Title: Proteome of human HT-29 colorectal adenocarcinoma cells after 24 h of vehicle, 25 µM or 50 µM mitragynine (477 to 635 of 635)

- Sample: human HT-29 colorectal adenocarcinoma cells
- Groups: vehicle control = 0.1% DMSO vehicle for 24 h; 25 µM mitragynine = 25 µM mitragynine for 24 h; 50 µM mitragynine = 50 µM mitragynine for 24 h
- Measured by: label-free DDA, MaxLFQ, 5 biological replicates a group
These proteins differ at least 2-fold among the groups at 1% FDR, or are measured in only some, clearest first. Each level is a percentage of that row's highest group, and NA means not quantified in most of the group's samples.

symbol	vehicle control	25 µM mitragynine	50 µM mitragynine
ARFGEF1	49	59	100
DDAH1	100	76	41
PCBD1	100	88	49
ADAR	43	85	100
DHRS7B	100	49	64
TMEM256	94	31	100
TMEM160	100	44	55
RIF1	35	42	100
POTEE	100	40	43
ALG2	49	58	100
ZNF668	44	61	100
RAD50	44	100	76
LARP1B	NA	37	100
CFH	49	93	100
DNAJC25	35	76	100
BRD1	43	82	100
PPAN	46	93	100
RPS19BP1	42	76	100
JAGN1	50	74	100
ALG6	100	47	55
HELLS	100	78	48
RACGAP1	49	63	100
TTF2	29	79	100
MON2	41	84	100
GOSR2	47	58	100
TSPAN15	100	24	99
LMAN2L	100	76	30
WASL	27	65	100
PPIC	100	45	33
GULP1	32	71	100
YA61	100	42	42
OCLN	40	78	100
WNK1	36	100	71
SLC39A1	100	NA	37
TMEM126B	100	47	84
NCCRP1	37	45	100
TRIM56	49	100	83
MRPL41	100	55	45
EP300	45	92	100
PON2	100	50	77
RAB35	100	49	NA
CYBA	100	47	38
NDUFA6	100	47	60
POLR2H	100	68	48
RTN3	100	49	63
BRCC3	83	100	36
IPO11	66	100	40
BCKDK	69	31	100
NDUFC2	100	49	64
SRSF11	42	69	100
OCIAD2	100	56	50
TRABD	100	37	56
TMEM41B	53	39	100
DNAJB4	38	75	100
EEPD1	33	100	28
CCDC59	48	62	100
SEPTIN10	53	100	42
AIFM2	100	46	74
GABARAPL2	41	71	100
OSTC	100	50	54
PHRF1	31	NA	100
NEPRO	47	75	100
BBX	NA	48	100
RAP2C	100	48	75
ZMYM2	47	100	89
DEGS1	100	50	68
GLOD4	79	100	34
TSPAN8	100	49	70
MSRB2	100	34	NA
TIMM17B	100	44	44
GGCX	100	54	47
ZNF22	65	48	100
MT-CO2	100	49	63
SH3BGRL	97	100	50
TOMM22	100	47	65
WDR33	44	100	70
HSDL1	100	50	42
ARHGEF2	47	65	100
ARF6	100	44	45
Myo6-008	45	NA	100
COX6A1	100	34	43
UMPS	49	95	100
UGT1A8	100	NA	41
TMEM238	100	46	NA
THBS1	43	67	100
NKTR	48	58	100
SRM	45	100	75
IQGAP2	100	71	40
RTF1	48	100	74
XPR1	49	72	100
MIB1	45	100	91
SPEN	43	100	82
RPL37A	47	69	100
RPLP1	100	41	59
MX2	47	78	100
PARP9	35	93	100
DCP1A	46	100	86
ARHGDIB	45	100	86
ZC3H14	48	72	100
RBBP6	45	60	100
PPCS	100	NA	39
CYTB	46	59	100
SLC4A1AP	NA	100	38
TMEM65	100	47	69
NIPA1	100	49	65
NDUFB11	100	47	60
EMC4	43	68	100
MACO1	NA	38	100
CUL2	100	65	48
DNAJC21	35	100	93
DERL2	94	41	100
DIPK2A	44	74	100
RBM26	47	100	80
PDPR	100	31	54
HAT1	100	36	40
LIG1	100	NA	39
KDSR	100	56	46
VCPIP1	48	100	82
UBE2E1	100	63	37
EFHD2	58	100	50
ANKZF1	43	100	87
GYG1	52	100	44
CD47	58	42	100
CARHSP1	100	53	44
RIGI	47	100	86
PSME3	100	73	43
PUM2	100	44	NA
EMC6	45	75	100
TOMM7	49	71	100
SNRPE	40	100	80
NLN	79	100	42
CHD1L	51	100	39
KTI12	49	66	100
PNPLA6	100	46	NA
CD2BP2	41	100	85
GABARAP	100	42	59
NDFIP1	48	58	100
PSMG1	44	100	96
ERBB2	47	63	100
ATAD1	100	48	85
ABHD2	NA	52	100
TAOK2	48	68	100
VPS13A	45	NA	100
SIGMAR1	100	50	59
AGR3	100	51	49
CDYL	100	NA	49
DENND4C	46	79	100
CPNE2	100	86	50
TRPM4	100	47	NA
SLC37A4	100	63	48
PEX13	100	42	63
PPOX	100	49	65
TONSL	47	69	100
DHX35	100	49	66
ATG9A	68	48	100
TRPS1	50	60	100
RPL26	84	NA	100
BPHL	100	NA	NA
PRKAR2A	100	NA	NA